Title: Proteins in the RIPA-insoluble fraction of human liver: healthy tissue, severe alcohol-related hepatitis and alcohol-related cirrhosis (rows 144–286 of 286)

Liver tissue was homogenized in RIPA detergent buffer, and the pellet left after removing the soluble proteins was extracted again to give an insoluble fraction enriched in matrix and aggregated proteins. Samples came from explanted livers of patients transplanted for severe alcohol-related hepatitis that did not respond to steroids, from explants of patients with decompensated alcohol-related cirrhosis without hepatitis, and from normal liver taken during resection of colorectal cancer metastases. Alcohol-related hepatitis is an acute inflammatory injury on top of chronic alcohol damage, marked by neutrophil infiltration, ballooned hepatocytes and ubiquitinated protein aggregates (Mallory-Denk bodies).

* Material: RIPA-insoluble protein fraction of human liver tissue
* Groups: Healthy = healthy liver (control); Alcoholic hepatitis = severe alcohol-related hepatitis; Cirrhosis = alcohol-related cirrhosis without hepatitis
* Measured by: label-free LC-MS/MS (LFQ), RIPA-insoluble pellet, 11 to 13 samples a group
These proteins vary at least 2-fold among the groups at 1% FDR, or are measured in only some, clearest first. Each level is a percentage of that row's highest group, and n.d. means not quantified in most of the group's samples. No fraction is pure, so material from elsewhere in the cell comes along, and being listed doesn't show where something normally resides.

* NPC2  Healthy = n.d., Alcoholic hepatitis = 100, Cirrhosis = 25
* NADK2  Healthy = 100, Alcoholic hepatitis = 39, Cirrhosis = 36
* C7  Healthy = 27, Alcoholic hepatitis = 100, Cirrhosis = 63
* GLUD1/GLUD2  Healthy = 100, Alcoholic hepatitis = 33, Cirrhosis = 55
* RAC2  Healthy = 41, Alcoholic hepatitis = 98, Cirrhosis = 100
* ARF1/ARF3  Healthy = 25, Alcoholic hepatitis = 30, Cirrhosis = 100
* SULT1A4/SULT1A3  Healthy = 100, Alcoholic hepatitis = 27, Cirrhosis = 57
* STT3B  Healthy = 29, Alcoholic hepatitis = 100, Cirrhosis = 55
* ALAD  Healthy = 100, Alcoholic hepatitis = 24, Cirrhosis = 39
* SLC2A2  Healthy = 100, Alcoholic hepatitis = n.d., Cirrhosis = 46
* RPL18A  Healthy = 28, Alcoholic hepatitis = 100, Cirrhosis = 74
* FAHD2A/FAHD2B  Healthy = 100, Alcoholic hepatitis = 37, Cirrhosis = 74
* ALDOB  Healthy = 100, Alcoholic hepatitis = 33, Cirrhosis = 77
* AGL  Healthy = 100, Alcoholic hepatitis = 21, Cirrhosis = 57
* RPL27  Healthy = 34, Alcoholic hepatitis = 54, Cirrhosis = 100
* LYZ  Healthy = 35, Alcoholic hepatitis = 100, Cirrhosis = 29
* IQGAP2  Healthy = 100, Alcoholic hepatitis = 35, Cirrhosis = 51
* CBS  Healthy = 100, Alcoholic hepatitis = 39, Cirrhosis = 61
* RPS3A  Healthy = 33, Alcoholic hepatitis = 100, Cirrhosis = 40
* TINAGL1  Healthy = 23, Alcoholic hepatitis = 100, Cirrhosis = 82
* NAMPT  Healthy = 25, Alcoholic hepatitis = 84, Cirrhosis = 100
* CORO1A  Healthy = 26, Alcoholic hepatitis = 100, Cirrhosis = 67
* SELENBP1  Healthy = 100, Alcoholic hepatitis = 28, Cirrhosis = 50
* KIAA1217  Healthy = 100, Alcoholic hepatitis = n.d., Cirrhosis = 26
* GATM  Healthy = 100, Alcoholic hepatitis = 29, Cirrhosis = 67
* ALDH6A1  Healthy = 100, Alcoholic hepatitis = 33, Cirrhosis = 67
* CYP4F3  Healthy = 100, Alcoholic hepatitis = 36, Cirrhosis = 83
* HRG  Healthy = 100, Alcoholic hepatitis = 24, Cirrhosis = 64
* ALDH7A1  Healthy = 100, Alcoholic hepatitis = 25, Cirrhosis = 66
* MAT1A  Healthy = 100, Alcoholic hepatitis = 33, Cirrhosis = 57
* FLNA  Healthy = 25, Alcoholic hepatitis = 73, Cirrhosis = 100
* RPL21  Healthy = 35, Alcoholic hepatitis = 100, Cirrhosis = 75
* GARS1  Healthy = 28, Alcoholic hepatitis = 100, Cirrhosis = 44
* SEC14L2  Healthy = 100, Alcoholic hepatitis = 30, Cirrhosis = 28
* DCXR  Healthy = 100, Alcoholic hepatitis = 38, Cirrhosis = 48
* VDAC2  Healthy = 43, Alcoholic hepatitis = 100, Cirrhosis = 59
* SLC25A22  Healthy = 91, Alcoholic hepatitis = 40, Cirrhosis = 100
* BLVRB  Healthy = 100, Alcoholic hepatitis = 34, Cirrhosis = 46
* RIDA  Healthy = 100, Alcoholic hepatitis = 28, Cirrhosis = 40
* HNRNPM  Healthy = 100, Alcoholic hepatitis = 35, Cirrhosis = 59
* HP1BP3  Healthy = 30, Alcoholic hepatitis = 66, Cirrhosis = 100
* GC  Healthy = 100, Alcoholic hepatitis = 34, Cirrhosis = 39
* MPST  Healthy = 100, Alcoholic hepatitis = 34, Cirrhosis = 65
* RPL28  Healthy = 30, Alcoholic hepatitis = 100, Cirrhosis = 35
* TOLLIP  Healthy = 44, Alcoholic hepatitis = 100, Cirrhosis = 37
* CBR1  Healthy = 100, Alcoholic hepatitis = 36, Cirrhosis = 58
* RPS11  Healthy = 27, Alcoholic hepatitis = 100, Cirrhosis = 82
* PKM  Healthy = 41, Alcoholic hepatitis = 100, Cirrhosis = 56
* ENTPD5  Healthy = 100, Alcoholic hepatitis = 31, Cirrhosis = 69
* PRDX5  Healthy = 78, Alcoholic hepatitis = 38, Cirrhosis = 100
* APOL2  Healthy = 100, Alcoholic hepatitis = 87, Cirrhosis = 26
* PCYT2  Healthy = 100, Alcoholic hepatitis = 48, Cirrhosis = 40
* GNB1  Healthy = 46, Alcoholic hepatitis = 100, Cirrhosis = 59
* GLG1  Healthy = n.d., Alcoholic hepatitis = 100, Cirrhosis = 29
* PPIB  Healthy = 38, Alcoholic hepatitis = 38, Cirrhosis = 100
* F9  Healthy = 100, Alcoholic hepatitis = 40, Cirrhosis = 76
* SNTB1  Healthy = 100, Alcoholic hepatitis = 36, Cirrhosis = 41
* CENPV  Healthy = 100, Alcoholic hepatitis = 31, Cirrhosis = 43
* CGN  Healthy = 100, Alcoholic hepatitis = 83, Cirrhosis = 39
* SLC25A6  Healthy = 39, Alcoholic hepatitis = 76, Cirrhosis = 100
* CA2  Healthy = 100, Alcoholic hepatitis = 29, Cirrhosis = 73
* CYP2C9  Healthy = 95, Alcoholic hepatitis = 30, Cirrhosis = 100
* CYB5A  Healthy = 100, Alcoholic hepatitis = 34, Cirrhosis = 77
* SORBS2  Healthy = 100, Alcoholic hepatitis = 60, Cirrhosis = 30
* PLG  Healthy = 100, Alcoholic hepatitis = 42, Cirrhosis = 45
* LCP1  Healthy = 37, Alcoholic hepatitis = 100, Cirrhosis = 52
* MYH3  Healthy = 34, Alcoholic hepatitis = 42, Cirrhosis = 100
* SEC22B  Healthy = 96, Alcoholic hepatitis = 37, Cirrhosis = 100
* ARPC1B  Healthy = 39, Alcoholic hepatitis = 100, Cirrhosis = 63
* MRPL24  Healthy = 40, Alcoholic hepatitis = 100, Cirrhosis = 43
* EWSR1  Healthy = 100, Alcoholic hepatitis = 37, Cirrhosis = 80
* NUDT5  Healthy = 100, Alcoholic hepatitis = 52, Cirrhosis = 46
* PEBP1  Healthy = 100, Alcoholic hepatitis = 36, Cirrhosis = 95
* ECI2  Healthy = 100, Alcoholic hepatitis = 38, Cirrhosis = 89
* FUBP3  Healthy = 100, Alcoholic hepatitis = 46, Cirrhosis = 48
* APOB  Healthy = 100, Alcoholic hepatitis = 69, Cirrhosis = 35
* MCCC2  Healthy = 100, Alcoholic hepatitis = 33, Cirrhosis = 85
* NHERF2  Healthy = 100, Alcoholic hepatitis = 42, Cirrhosis = 42
* AK4  Healthy = 100, Alcoholic hepatitis = 31, Cirrhosis = 78
* PKLR  Healthy = 100, Alcoholic hepatitis = 38, Cirrhosis = 39
* ARHGDIB  Healthy = 32, Alcoholic hepatitis = 100, Cirrhosis = 47
* RPL18  Healthy = 33, Alcoholic hepatitis = 100, Cirrhosis = 46
* RPS6  Healthy = 41, Alcoholic hepatitis = 100, Cirrhosis = 53
* ACAA2  Healthy = 100, Alcoholic hepatitis = 43, Cirrhosis = 43
* PRPF40A  Healthy = 93, Alcoholic hepatitis = 100, Cirrhosis = 36
* TMSB4X  Healthy = 39, Alcoholic hepatitis = 100, Cirrhosis = 96
* VIM  Healthy = 36, Alcoholic hepatitis = 35, Cirrhosis = 100
* ADK  Healthy = 100, Alcoholic hepatitis = 42, Cirrhosis = 36
* CKAP4  Healthy = 43, Alcoholic hepatitis = 100, Cirrhosis = 52
* CYP2A6/CYP2A7/CYP2A13  Healthy = 90, Alcoholic hepatitis = 41, Cirrhosis = 100
* CLPX  Healthy = 100, Alcoholic hepatitis = 33, Cirrhosis = 41
* RPL15  Healthy = 42, Alcoholic hepatitis = 100, Cirrhosis = 68
* GALE  Healthy = 100, Alcoholic hepatitis = 39, Cirrhosis = 72
* SLC25A5  Healthy = 44, Alcoholic hepatitis = 66, Cirrhosis = 100
* NES  Healthy = 38, Alcoholic hepatitis = 39, Cirrhosis = 100
* FMO3  Healthy = 100, Alcoholic hepatitis = 40, Cirrhosis = 68
* CLTC  Healthy = 40, Alcoholic hepatitis = 74, Cirrhosis = 100
* ECHS1  Healthy = 100, Alcoholic hepatitis = 45, Cirrhosis = 58
* TPR  Healthy = 100, Alcoholic hepatitis = 61, Cirrhosis = 38
* CCT6A  Healthy = 61, Alcoholic hepatitis = 37, Cirrhosis = 100
* ATP5PO  Healthy = 79, Alcoholic hepatitis = 43, Cirrhosis = 100
* CAT  Healthy = 100, Alcoholic hepatitis = 41, Cirrhosis = 49
* PON3  Healthy = 100, Alcoholic hepatitis = n.d., Cirrhosis = 41
* RPS2  Healthy = 41, Alcoholic hepatitis = 88, Cirrhosis = 100
* CPT1A  Healthy = 44, Alcoholic hepatitis = 100, Cirrhosis = 61
* ASPDH  Healthy = 100, Alcoholic hepatitis = 40, Cirrhosis = 63
* SLC25A3  Healthy = 45, Alcoholic hepatitis = 84, Cirrhosis = 100
* RPL26L1  Healthy = 41, Alcoholic hepatitis = 100, Cirrhosis = 91
* RAB18  Healthy = 100, Alcoholic hepatitis = 58, Cirrhosis = 47
* LIMS1  Healthy = 38, Alcoholic hepatitis = 100, Cirrhosis = 99
* B2M  Healthy = 38, Alcoholic hepatitis = 100, Cirrhosis = 61
* ALDH1A1  Healthy = 64, Alcoholic hepatitis = 40, Cirrhosis = 100
* FAH  Healthy = 100, Alcoholic hepatitis = 38, Cirrhosis = 76
* RPS24  Healthy = 42, Alcoholic hepatitis = 100, Cirrhosis = 86
* HSD17B8  Healthy = 100, Alcoholic hepatitis = 39, Cirrhosis = 72
* RHOC  Healthy = 45, Alcoholic hepatitis = 100, Cirrhosis = 82
* GNB2  Healthy = 49, Alcoholic hepatitis = 100, Cirrhosis = 50
* MTHFS  Healthy = 100, Alcoholic hepatitis = 61, Cirrhosis = 41
* ARHGDIA  Healthy = 43, Alcoholic hepatitis = 100, Cirrhosis = 64
* CAPZA2  Healthy = 67, Alcoholic hepatitis = 48, Cirrhosis = 100
* STRAP  Healthy = 100, Alcoholic hepatitis = 81, Cirrhosis = 46
* RPL6  Healthy = 56, Alcoholic hepatitis = 100, Cirrhosis = 46
* ATP6V1B2  Healthy = 44, Alcoholic hepatitis = 100, Cirrhosis = 52
* HSD17B10  Healthy = 100, Alcoholic hepatitis = 44, Cirrhosis = 51
* RPL14  Healthy = 44, Alcoholic hepatitis = 100, Cirrhosis = 66
* IDH3G  Healthy = 46, Alcoholic hepatitis = 100, Cirrhosis = 99
* GALT  Healthy = 100, Alcoholic hepatitis = 81, Cirrhosis = 44
* ACADS  Healthy = 100, Alcoholic hepatitis = 46, Cirrhosis = 59
* PCK1  Healthy = 100, Alcoholic hepatitis = 47, Cirrhosis = 61
* RPS18  Healthy = 41, Alcoholic hepatitis = 100, Cirrhosis = 74
* YWHAZ  Healthy = 48, Alcoholic hepatitis = 100, Cirrhosis = 91
* RAB10  Healthy = 43, Alcoholic hepatitis = 100, Cirrhosis = 52
* ACTR3  Healthy = 46, Alcoholic hepatitis = 100, Cirrhosis = 66
* SEC13  Healthy = 100, Alcoholic hepatitis = 65, Cirrhosis = 47
* ATP1A1  Healthy = 45, Alcoholic hepatitis = 100, Cirrhosis = 88
* CD163  Healthy = 53, Alcoholic hepatitis = 100, Cirrhosis = 45
* ATP5F1A  Healthy = 83, Alcoholic hepatitis = 49, Cirrhosis = 100
* ACSM3  Healthy = 100, Alcoholic hepatitis = n.d., Cirrhosis = 50
* GNAI2  Healthy = 49, Alcoholic hepatitis = 100, Cirrhosis = 90
* PCK2  Healthy = 100, Alcoholic hepatitis = 47, Cirrhosis = 57
* S100A8  Healthy = 48, Alcoholic hepatitis = 100, Cirrhosis = 47
* TUBB4A  Healthy = 75, Alcoholic hepatitis = 49, Cirrhosis = 100
* VDAC1  Healthy = 50, Alcoholic hepatitis = 100, Cirrhosis = 59